Mouse pancreas proteome in cerulein-induced acute pancreatitis with or without Venetoclax or Navitoclax (rows 1–158 of 950)

Mice received repeated injections of cerulein, a cholecystokinin analogue that overstimulates acinar cells and causes acute pancreatitis, or saline, and whole pancreata were taken 24 h after induction. Each arm also received vehicle, Venetoclax (a selective BCL2 inhibitor) or Navitoclax (which blocks BCL2, BCL-xL and BCL-W). The idea behind the drugs is to push injured acinar cells toward apoptosis rather than necrosis, which drives inflammation in pancreatitis.

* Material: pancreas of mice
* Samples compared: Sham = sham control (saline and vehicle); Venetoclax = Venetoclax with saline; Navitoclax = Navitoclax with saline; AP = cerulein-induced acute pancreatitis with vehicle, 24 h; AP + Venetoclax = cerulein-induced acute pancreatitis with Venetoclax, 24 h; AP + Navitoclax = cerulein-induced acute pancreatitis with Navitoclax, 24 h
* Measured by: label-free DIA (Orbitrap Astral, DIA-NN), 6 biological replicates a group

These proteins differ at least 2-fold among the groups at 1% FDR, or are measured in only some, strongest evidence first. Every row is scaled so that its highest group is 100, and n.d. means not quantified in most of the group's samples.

Ctsl [P06797]: Sham = 5, Venetoclax = 7, Navitoclax = 8, AP = 91, AP + Venetoclax = 100, AP + Navitoclax = 92; Clu [Q06890]: Sham = 7, Venetoclax = 11, Navitoclax = 15, AP = 95, AP + Venetoclax = 96, AP + Navitoclax = 100; Itpkc [Q7TS72]: Sham = 14, Venetoclax = 15, Navitoclax = 15, AP = 80, AP + Venetoclax = 97, AP + Navitoclax = 100; Cryab [P23927]: Sham = 3, Venetoclax = 6, Navitoclax = 6, AP = 63, AP + Venetoclax = 81, AP + Navitoclax = 100; Srxn1 [Q9D975]: Sham = 4, Venetoclax = 7, Navitoclax = 8, AP = 81, AP + Venetoclax = 69, AP + Navitoclax = 100; Apcs [P12246]: Sham = 2, Venetoclax = 8, Navitoclax = 24, AP = 15, AP + Venetoclax = 64, AP + Navitoclax = 100; Lgals3 [P16110]: Sham = 5, Venetoclax = 15, Navitoclax = 36, AP = 55, AP + Venetoclax = 100, AP + Navitoclax = 73; Pmm1 [O35621]: Sham = n.d., Venetoclax = 7, Navitoclax = 9, AP = 69, AP + Venetoclax = 100, AP + Navitoclax = 79; Hspa1b [P17879]: Sham = 6, Venetoclax = 7, Navitoclax = 8, AP = 75, AP + Venetoclax = 84, AP + Navitoclax = 100; Chil3 [O35744]: Sham = 2, Venetoclax = 38, Navitoclax = 54, AP = 25, AP + Venetoclax = 74, AP + Navitoclax = 100; Lcn2 [P11672]: Sham = 2, Venetoclax = 34, Navitoclax = 51, AP = 24, AP + Venetoclax = 77, AP + Navitoclax = 100; Ngp [O08692]: Sham = 2, Venetoclax = 38, Navitoclax = 52, AP = 25, AP + Venetoclax = 87, AP + Navitoclax = 100; Camp [P51437]: Sham = 1, Venetoclax = 34, Navitoclax = 48, AP = 23, AP + Venetoclax = 75, AP + Navitoclax = 100; Hspa1l [P16627]: Sham = 7, Venetoclax = 8, Navitoclax = 9, AP = 68, AP + Venetoclax = 72, AP + Navitoclax = 100; S100a9 [P31725]: Sham = 2, Venetoclax = 37, Navitoclax = 53, AP = 26, AP + Venetoclax = 73, AP + Navitoclax = 100; Furin [P23188]: Sham = 13, Venetoclax = 14, Navitoclax = 14, AP = 54, AP + Venetoclax = 69, AP + Navitoclax = 100; Akr1b8 [P45377]: Sham = 18, Venetoclax = 22, Navitoclax = 29, AP = 75, AP + Venetoclax = 90, AP + Navitoclax = 100; Fam107b [Q3TGF2]: Sham = 8, Venetoclax = 16, Navitoclax = 20, AP = 63, AP + Venetoclax = 100, AP + Navitoclax = 94; Hspb1 [P14602]: Sham = 14, Venetoclax = 22, Navitoclax = 28, AP = 97, AP + Venetoclax = 96, AP + Navitoclax = 100; Ifrd1 [P19182]: Sham = 19, Venetoclax = 17, Navitoclax = 25, AP = 80, AP + Venetoclax = 100, AP + Navitoclax = 96; Abhd4 [Q8VD66]: Sham = 23, Venetoclax = 31, Navitoclax = 34, AP = 68, AP + Venetoclax = 100, AP + Navitoclax = 90; Elovl7 [Q9D2Y9]: Sham = 12, Venetoclax = 15, Navitoclax = 16, AP = 83, AP + Venetoclax = 88, AP + Navitoclax = 100; Krt20 [Q9D312]: Sham = 14, Venetoclax = 17, Navitoclax = 24, AP = 39, AP + Venetoclax = 100, AP + Navitoclax = 98; Phlda3 [Q9WV95]: Sham = 17, Venetoclax = 21, Navitoclax = 16, AP = 64, AP + Venetoclax = 100, AP + Navitoclax = 88; Ltf [P08071]: Sham = 5, Venetoclax = 39, Navitoclax = 53, AP = 24, AP + Venetoclax = 86, AP + Navitoclax = 100.
Saa1 [P05366]: Sham = 2, Venetoclax = 33, Navitoclax = 100, AP = 25, AP + Venetoclax = 49, AP + Navitoclax = 97; S100a8 [P27005]: Sham = 3, Venetoclax = 52, Navitoclax = 67, AP = 18, AP + Venetoclax = 89, AP + Navitoclax = 100; Lrg1 [Q91XL1]: Sham = 8, Venetoclax = 29, Navitoclax = 53, AP = 43, AP + Venetoclax = 76, AP + Navitoclax = 100; Serpina3n [Q91WP6]: Sham = 11, Venetoclax = 22, Navitoclax = 42, AP = 42, AP + Venetoclax = 54, AP + Navitoclax = 100; Cd14 [P10810]: Sham = 18, Venetoclax = 24, Navitoclax = 36, AP = 88, AP + Venetoclax = 92, AP + Navitoclax = 100; Zwint [Q9CQU5]: Sham = 24, Venetoclax = 25, Navitoclax = 29, AP = 70, AP + Venetoclax = 86, AP + Navitoclax = 100; Bcl2l1 [Q64373]: Sham = 28, Venetoclax = 34, Navitoclax = 31, AP = 91, AP + Venetoclax = 100, AP + Navitoclax = 93; Fga [E9PV24]: Sham = 8, Venetoclax = 24, Navitoclax = 48, AP = 40, AP + Venetoclax = 54, AP + Navitoclax = 100; Fgb [Q8K0E8]: Sham = 7, Venetoclax = 21, Navitoclax = 43, AP = 36, AP + Venetoclax = 62, AP + Navitoclax = 100; Fhl3 [Q9R059]: Sham = 20, Venetoclax = 31, Navitoclax = 39, AP = 71, AP + Venetoclax = 100, AP + Navitoclax = 86; Zyx [Q62523]: Sham = 22, Venetoclax = 30, Navitoclax = 43, AP = 80, AP + Venetoclax = 92, AP + Navitoclax = 100; Crp [P14847]: Sham = 11, Venetoclax = 20, Navitoclax = 38, AP = 58, AP + Venetoclax = 58, AP + Navitoclax = 100; Isg20 [Q9JL16]: Sham = 20, Venetoclax = 33, Navitoclax = 35, AP = 69, AP + Venetoclax = 100, AP + Navitoclax = 78; Itih3 [Q61704]: Sham = 6, Venetoclax = 20, Navitoclax = 59, AP = 28, AP + Venetoclax = 68, AP + Navitoclax = 100; Bhlha15 [Q9QYC3]: Sham = 100, Venetoclax = 98, Navitoclax = 80, AP = 26, AP + Venetoclax = 18, AP + Navitoclax = 15; Tent5a [D3Z5S8]: Sham = 20, Venetoclax = 21, Navitoclax = 28, AP = 90, AP + Venetoclax = 100, AP + Navitoclax = 74; Agt [P11859]: Sham = 12, Venetoclax = 22, Navitoclax = 36, AP = 66, AP + Venetoclax = 50, AP + Navitoclax = 100; Cdc42ep5 [Q9Z0X0]: Sham = 23, Venetoclax = 27, Navitoclax = 29, AP = 72, AP + Venetoclax = 100, AP + Navitoclax = 97; Capn5 [O08688]: Sham = 31, Venetoclax = 31, Navitoclax = 33, AP = 90, AP + Venetoclax = 91, AP + Navitoclax = 100; Lyz2 [P08905]: Sham = 8, Venetoclax = 48, Navitoclax = 66, AP = 52, AP + Venetoclax = 91, AP + Navitoclax = 100; Kiaa0513 [Q8R0A7]: Sham = 100, Venetoclax = 97, Navitoclax = 73, AP = 33, AP + Venetoclax = 31, AP + Navitoclax = 31; Far1 [Q922J9]: Sham = 16, Venetoclax = 21, Navitoclax = 29, AP = 49, AP + Venetoclax = 64, AP + Navitoclax = 100; Fgg [Q8VCM7]: Sham = 9, Venetoclax = 26, Navitoclax = 54, AP = 44, AP + Venetoclax = 70, AP + Navitoclax = 100; Sort1 [Q6PHU5]: Sham = 100, Venetoclax = 95, Navitoclax = 93, AP = 37, AP + Venetoclax = 35, AP + Navitoclax = 29; Mpo [P11247]: Sham = 6, Venetoclax = 31, Navitoclax = 46, AP = 36, AP + Venetoclax = 83, AP + Navitoclax = 100.
Cd44 [P15379]: Sham = 11, Venetoclax = 33, Navitoclax = 41, AP = 56, AP + Venetoclax = 100, AP + Navitoclax = 80; Gjb1 [P28230]: Sham = 100, Venetoclax = 86, Navitoclax = 52, AP = 42, AP + Venetoclax = 19, AP + Navitoclax = 17; Cldn10 [Q9Z0S6]: Sham = 100, Venetoclax = 89, Navitoclax = 80, AP = 39, AP + Venetoclax = 23, AP + Navitoclax = 27; Nrp1 [P97333]: Sham = 23, Venetoclax = 27, Navitoclax = 35, AP = 94, AP + Venetoclax = 100, AP + Navitoclax = 87; Itih2 [Q61703]: Sham = 13, Venetoclax = 23, Navitoclax = 33, AP = 52, AP + Venetoclax = 76, AP + Navitoclax = 100; Itih1 [Q61702]: Sham = 10, Venetoclax = 25, Navitoclax = 50, AP = 50, AP + Venetoclax = 82, AP + Navitoclax = 100; Stbd1 [Q8C7E7]: Sham = 29, Venetoclax = 33, Navitoclax = 31, AP = 94, AP + Venetoclax = 100, AP + Navitoclax = 94; Hspa2 [P17156]: Sham = 19, Venetoclax = 21, Navitoclax = 24, AP = 80, AP + Venetoclax = 83, AP + Navitoclax = 100; Rbpms [Q9WVB0]: Sham = 23, Venetoclax = 32, Navitoclax = 43, AP = 79, AP + Venetoclax = 91, AP + Navitoclax = 100; Sdcbp [O08992]: Sham = 30, Venetoclax = 35, Navitoclax = 38, AP = 82, AP + Venetoclax = 96, AP + Navitoclax = 100; Oga [Q9EQQ9]: Sham = 35, Venetoclax = 43, Navitoclax = 39, AP = 81, AP + Venetoclax = 100, AP + Navitoclax = 94; Tent5c [Q5SSF7]: Sham = 100, Venetoclax = 87, Navitoclax = 75, AP = 35, AP + Venetoclax = 24, AP + Navitoclax = 19; Slc2a1 [P17809]: Sham = 24, Venetoclax = 26, Navitoclax = 30, AP = 73, AP + Venetoclax = 86, AP + Navitoclax = 100; Apoc1 [P34928]: Sham = 13, Venetoclax = 16, Navitoclax = 32, AP = 60, AP + Venetoclax = 61, AP + Navitoclax = 100; Hmox1 [P14901]: Sham = 10, Venetoclax = 26, Navitoclax = 56, AP = 35, AP + Venetoclax = 66, AP + Navitoclax = 100; Pros1 [Q08761]: Sham = 18, Venetoclax = 25, Navitoclax = 34, AP = 59, AP + Venetoclax = 85, AP + Navitoclax = 100; Il1rn [P25085]: Sham = n.d., Venetoclax = 8, Navitoclax = 13, AP = 38, AP + Venetoclax = 100, AP + Navitoclax = 78; Fn1 [P11276]: Sham = 12, Venetoclax = 30, Navitoclax = 54, AP = 49, AP + Venetoclax = 75, AP + Navitoclax = 100; Itgam [P05555]: Sham = 11, Venetoclax = 43, Navitoclax = 71, AP = 38, AP + Venetoclax = 93, AP + Navitoclax = 100; Nupr1 [Q9WTK0]: Sham = 28, Venetoclax = 24, Navitoclax = 49, AP = 84, AP + Venetoclax = 89, AP + Navitoclax = 100; Plod3 [Q9R0E1]: Sham = 21, Venetoclax = 35, Navitoclax = 54, AP = 68, AP + Venetoclax = 100, AP + Navitoclax = 88; Txnip [Q8BG60]: Sham = 30, Venetoclax = 27, Navitoclax = 31, AP = 79, AP + Venetoclax = 99, AP + Navitoclax = 100; Itih4 [A6X935]: Sham = 11, Venetoclax = 36, Navitoclax = 72, AP = 36, AP + Venetoclax = 68, AP + Navitoclax = 100; Egfr [Q01279]: Sham = 22, Venetoclax = 36, Navitoclax = 51, AP = 63, AP + Venetoclax = 77, AP + Navitoclax = 100; Clic1 [Q9Z1Q5]: Sham = 29, Venetoclax = 41, Navitoclax = 50, AP = 82, AP + Venetoclax = 100, AP + Navitoclax = 88.
Herpud1 [Q9JJK5]: Sham = 100, Venetoclax = 93, Navitoclax = 75, AP = 34, AP + Venetoclax = 31, AP + Navitoclax = 34; Serpina10 [Q8R121]: Sham = 14, Venetoclax = 32, Navitoclax = 56, AP = 53, AP + Venetoclax = 80, AP + Navitoclax = 100; Sphk1 [Q8CI15]: Sham = 23, Venetoclax = 28, Navitoclax = 29, AP = 82, AP + Venetoclax = 100, AP + Navitoclax = 95; Ctrc [Q3SYP2]: Sham = 100, Venetoclax = 83, Navitoclax = 46, AP = 32, AP + Venetoclax = 16, AP + Navitoclax = 21; Osmr [O70458]: Sham = 21, Venetoclax = 31, Navitoclax = 41, AP = 77, AP + Venetoclax = 100, AP + Navitoclax = 99; Cybb [Q61093]: Sham = 13, Venetoclax = 36, Navitoclax = 54, AP = 62, AP + Venetoclax = 83, AP + Navitoclax = 100; Plscr1 [Q9JJ00]: Sham = 27, Venetoclax = 30, Navitoclax = 38, AP = 70, AP + Venetoclax = 74, AP + Navitoclax = 100; Serpina1e [Q00898]: Sham = 15, Venetoclax = 32, Navitoclax = 47, AP = 44, AP + Venetoclax = 54, AP + Navitoclax = 100; Hp [Q61646]: Sham = 5, Venetoclax = 38, Navitoclax = 93, AP = 31, AP + Venetoclax = 76, AP + Navitoclax = 100; Alox5ap [P30355]: Sham = 13, Venetoclax = 34, Navitoclax = 48, AP = 50, AP + Venetoclax = 86, AP + Navitoclax = 100; Rtn4 [Q99P72]: Sham = 40, Venetoclax = 44, Navitoclax = 45, AP = 81, AP + Venetoclax = 100, AP + Navitoclax = 96; Hpx [Q91X72]: Sham = 16, Venetoclax = 38, Navitoclax = 80, AP = 55, AP + Venetoclax = 77, AP + Navitoclax = 100; Plg [P20918]: Sham = 15, Venetoclax = 24, Navitoclax = 37, AP = 43, AP + Venetoclax = 79, AP + Navitoclax = 100; C5 [P06684]: Sham = 16, Venetoclax = 35, Navitoclax = 55, AP = 61, AP + Venetoclax = 59, AP + Navitoclax = 100; S100a11 [P50543]: Sham = 19, Venetoclax = 32, Navitoclax = 42, AP = 63, AP + Venetoclax = 85, AP + Navitoclax = 100; Cpb2 [Q9JHH6]: Sham = 15, Venetoclax = 39, Navitoclax = 63, AP = 41, AP + Venetoclax = 70, AP + Navitoclax = 100; Ugdh [O70475]: Sham = 18, Venetoclax = 33, Navitoclax = 62, AP = 61, AP + Venetoclax = 79, AP + Navitoclax = 100; Reg3g [O09049]: Sham = 7, Venetoclax = 57, Navitoclax = 85, AP = 35, AP + Venetoclax = 100, AP + Navitoclax = 82; Mfge8 [P21956]: Sham = 29, Venetoclax = 31, Navitoclax = 37, AP = 100, AP + Venetoclax = 88, AP + Navitoclax = 92; Fcer1g [P20491]: Sham = 14, Venetoclax = 33, Navitoclax = 44, AP = 44, AP + Venetoclax = 100, AP + Navitoclax = 90; C8b [Q8BH35]: Sham = 19, Venetoclax = 35, Navitoclax = 48, AP = 65, AP + Venetoclax = 56, AP + Navitoclax = 100; Gal [P47212]: Sham = 99, Venetoclax = 100, Navitoclax = 67, AP = 30, AP + Venetoclax = 18, AP + Navitoclax = 21; Plin2 [P43883]: Sham = n.d., Venetoclax = 13, Navitoclax = 25, AP = 25, AP + Venetoclax = 67, AP + Navitoclax = 100; Timp1 [P12032]: Sham = n.d., Venetoclax = 17, Navitoclax = 23, AP = 57, AP + Venetoclax = 82, AP + Navitoclax = 100; Lbp [Q61805]: Sham = 12, Venetoclax = 21, Navitoclax = 34, AP = 41, AP + Venetoclax = 65, AP + Navitoclax = 100.
Itgb2 [P11835]: Sham = 13, Venetoclax = 45, Navitoclax = 72, AP = 55, AP + Venetoclax = 96, AP + Navitoclax = 100; Arg1 [Q61176]: Sham = 9, Venetoclax = 28, Navitoclax = 77, AP = 12, AP + Venetoclax = 61, AP + Navitoclax = 100; Vtn [P29788]: Sham = 12, Venetoclax = 21, Navitoclax = 28, AP = 40, AP + Venetoclax = 76, AP + Navitoclax = 100; Krt19 [P19001]: Sham = 33, Venetoclax = 37, Navitoclax = 36, AP = 84, AP + Venetoclax = 100, AP + Navitoclax = 99; Trim12c [D3Z3L3]: Sham = 21, Venetoclax = 37, Navitoclax = 44, AP = 67, AP + Venetoclax = 100, AP + Navitoclax = 75; Zfp36l1 [P23950]: Sham = 24, Venetoclax = 21, Navitoclax = 26, AP = 45, AP + Venetoclax = 67, AP + Navitoclax = 100; Erich5 [Q8K0S2]: Sham = 86, Venetoclax = 100, Navitoclax = 77, AP = 38, AP + Venetoclax = 32, AP + Navitoclax = 28; Pah [P16331]: Sham = 96, Venetoclax = 98, Navitoclax = 100, AP = 46, AP + Venetoclax = 44, AP + Navitoclax = 42; Eppk1 [Q8R0W0]: Sham = 30, Venetoclax = 33, Navitoclax = 40, AP = 72, AP + Venetoclax = 89, AP + Navitoclax = 100; C9 [P06683]: Sham = 17, Venetoclax = 35, Navitoclax = 47, AP = 51, AP + Venetoclax = 56, AP + Navitoclax = 100; F2 [P19221]: Sham = 17, Venetoclax = 25, Navitoclax = 41, AP = 52, AP + Venetoclax = 80, AP + Navitoclax = 100; Nccrp1 [G3X9C2]: Sham = n.d., Venetoclax = 19, Navitoclax = 19, AP = 100, AP + Venetoclax = 77, AP + Navitoclax = 66; Orm1 [Q60590]: Sham = 13, Venetoclax = 40, Navitoclax = 84, AP = 39, AP + Venetoclax = 66, AP + Navitoclax = 100; Gch1 [Q05915]: Sham = 37, Venetoclax = 40, Navitoclax = 50, AP = 82, AP + Venetoclax = 95, AP + Navitoclax = 100; C8g [Q8VCG4]: Sham = 21, Venetoclax = 39, Navitoclax = 52, AP = 64, AP + Venetoclax = 53, AP + Navitoclax = 100; Pvr [Q8K094]: Sham = 43, Venetoclax = 40, Navitoclax = 43, AP = 77, AP + Venetoclax = 96, AP + Navitoclax = 100; Ncf2 [O70145]: Sham = 12, Venetoclax = 39, Navitoclax = 64, AP = 50, AP + Venetoclax = 87, AP + Navitoclax = 100; Apob [E9Q414]: Sham = 19, Venetoclax = 31, Navitoclax = 43, AP = 62, AP + Venetoclax = 54, AP + Navitoclax = 100; Rac2 [Q05144]: Sham = 10, Venetoclax = 39, Navitoclax = 65, AP = 100, AP + Venetoclax = 94, AP + Navitoclax = 91; Tcea3 [P23881]: Sham = 100, Venetoclax = 68, Navitoclax = 68, AP = 37, AP + Venetoclax = 39, AP + Navitoclax = 26; Mast3 [Q3U214]: Sham = 100, Venetoclax = 100, Navitoclax = 79, AP = 50, AP + Venetoclax = 39, AP + Navitoclax = 35; Serping1 [P97290]: Sham = 18, Venetoclax = 32, Navitoclax = 54, AP = 51, AP + Venetoclax = 69, AP + Navitoclax = 100; C3 [P01027]: Sham = 17, Venetoclax = 34, Navitoclax = 67, AP = 43, AP + Venetoclax = 78, AP + Navitoclax = 100; Cfh [P06909]: Sham = 17, Venetoclax = 35, Navitoclax = 64, AP = 45, AP + Venetoclax = 71, AP + Navitoclax = 100; Serpina3k [P07759]: Sham = 23, Venetoclax = 38, Navitoclax = 55, AP = 67, AP + Venetoclax = 62, AP + Navitoclax = 100.
Kng2 [Q6S9I3]: Sham = 17, Venetoclax = 32, Navitoclax = 59, AP = 63, AP + Venetoclax = 77, AP + Navitoclax = 100; Aldh1a2 [Q62148]: Sham = 16, Venetoclax = 46, Navitoclax = 81, AP = 43, AP + Venetoclax = 100, AP + Navitoclax = 100; Saa4 [P31532]: Sham = 12, Venetoclax = 34, Navitoclax = 52, AP = 46, AP + Venetoclax = 55, AP + Navitoclax = 100; Inhca [Q9DBD0]: Sham = 23, Venetoclax = 32, Navitoclax = 45, AP = 64, AP + Venetoclax = 64, AP + Navitoclax = 100; Prg2 [Q61878]: Sham = 7, Venetoclax = 30, Navitoclax = 47, AP = 100, AP + Venetoclax = 89, AP + Navitoclax = 59; Nes [Q6P5H2]: Sham = 32, Venetoclax = 42, Navitoclax = 63, AP = 100, AP + Venetoclax = 92, AP + Navitoclax = 90; Derl3 [Q9D8K3]: Sham = 100, Venetoclax = 85, Navitoclax = 44, AP = 45, AP + Venetoclax = 25, AP + Navitoclax = 36; Sun2 [Q8BJS4]: Sham = 24, Venetoclax = 37, Navitoclax = 53, AP = 84, AP + Venetoclax = 87, AP + Navitoclax = 100; Ctsz [Q9WUU7]: Sham = 24, Venetoclax = 41, Navitoclax = 71, AP = 77, AP + Venetoclax = 100, AP + Navitoclax = 87; Sdc1 [P18828]: Sham = 24, Venetoclax = 30, Navitoclax = 42, AP = 90, AP + Venetoclax = 100, AP + Navitoclax = 82; Cp [Q61147]: Sham = 20, Venetoclax = 38, Navitoclax = 58, AP = 52, AP + Venetoclax = 64, AP + Navitoclax = 100; C8a [Q8K182]: Sham = 21, Venetoclax = 39, Navitoclax = 57, AP = 68, AP + Venetoclax = 56, AP + Navitoclax = 100; Apobec3 [Q99J72]: Sham = 20, Venetoclax = 30, Navitoclax = 41, AP = 86, AP + Venetoclax = 100, AP + Navitoclax = 90; Smad3 [Q8BUN5]: Sham = 50, Venetoclax = 47, Navitoclax = 49, AP = 74, AP + Venetoclax = 89, AP + Navitoclax = 100; Cfi [Q61129]: Sham = 22, Venetoclax = 35, Navitoclax = 54, AP = 60, AP + Venetoclax = 74, AP + Navitoclax = 100; Gc [P21614]: Sham = 22, Venetoclax = 30, Navitoclax = 47, AP = 72, AP + Venetoclax = 65, AP + Navitoclax = 100; C6 [E9Q6D8]: Sham = 20, Venetoclax = 36, Navitoclax = 45, AP = 57, AP + Venetoclax = 56, AP + Navitoclax = 100; Rab11fip5 [Q8R361]: Sham = 32, Venetoclax = 46, Navitoclax = 68, AP = 81, AP + Venetoclax = 100, AP + Navitoclax = 98; Thbs1 [P35441]: Sham = 27, Venetoclax = 27, Navitoclax = 23, AP = 64, AP + Venetoclax = 75, AP + Navitoclax = 100; Fbln2 [P37889]: Sham = 21, Venetoclax = 38, Navitoclax = 63, AP = 52, AP + Venetoclax = 99, AP + Navitoclax = 100; Hrg [Q9ESB3]: Sham = 20, Venetoclax = 38, Navitoclax = 65, AP = 60, AP + Venetoclax = 66, AP + Navitoclax = 100; F12 [Q80YC5]: Sham = 21, Venetoclax = 36, Navitoclax = 54, AP = 69, AP + Venetoclax = 69, AP + Navitoclax = 100; Stc2 [O88452]: Sham = 34, Venetoclax = 44, Navitoclax = 43, AP = 100, AP + Venetoclax = 85, AP + Navitoclax = 87; Eef2k [O08796]: Sham = 100, Venetoclax = 93, Navitoclax = 94, AP = 56, AP + Venetoclax = 46, AP + Navitoclax = 40; Mbl1 [P39039]: Sham = 19, Venetoclax = 26, Navitoclax = 44, AP = 46, AP + Venetoclax = 77, AP + Navitoclax = 100.
Serpind1 [P49182]: Sham = 23, Venetoclax = 36, Navitoclax = 50, AP = 62, AP + Venetoclax = 67, AP + Navitoclax = 100; Col3a1 [P08121]: Sham = 14, Venetoclax = 36, Navitoclax = 74, AP = 47, AP + Venetoclax = 100, AP + Navitoclax = 100; Hk3 [Q3TRM8]: Sham = 19, Venetoclax = 46, Navitoclax = 76, AP = 50, AP + Venetoclax = 100, AP + Navitoclax = 100; Tax1bp1 [Q3UKC1]: Sham = 45, Venetoclax = 45, Navitoclax = 49, AP = 86, AP + Venetoclax = 93, AP + Navitoclax = 100; Abcb9 [Q9JJ59]: Sham = 12, Venetoclax = n.d., Navitoclax = n.d., AP = 43, AP + Venetoclax = 100, AP + Navitoclax = n.d.; Ambp [Q07456]: Sham = 17, Venetoclax = 37, Navitoclax = 67, AP = 42, AP + Venetoclax = 76, AP + Navitoclax = 100; Serpinb9 [O08797]: Sham = 34, Venetoclax = 36, Navitoclax = 41, AP = 77, AP + Venetoclax = 94, AP + Navitoclax = 100; Irf2bpl [Q8K3X4]: Sham = 44, Venetoclax = 49, Navitoclax = 51, AP = 82, AP + Venetoclax = 100, AP + Navitoclax = 96.

Acinar stress and injury proteins such as procathepsin L, clusterin, HSP70, HSPB1 and sulfiredoxin-1 stay low in the three saline groups and rise in all three pancreatitis groups. Neutrophil granule proteins (Ngp, cathelicidin, lactotransferrin, lipocalin-2, S100-A8/A9, Chil3) go up with either inhibitor even without cerulein and are highest in pancreatitis with Navitoclax, in line with the drugs increasing S100A8/A9. Serum amyloid A, serum amyloid P, kininogen and factor X are liver-made plasma proteins, so their rise likely reflects a systemic acute-phase response reaching the pancreas through blood and exudate rather than local synthesis.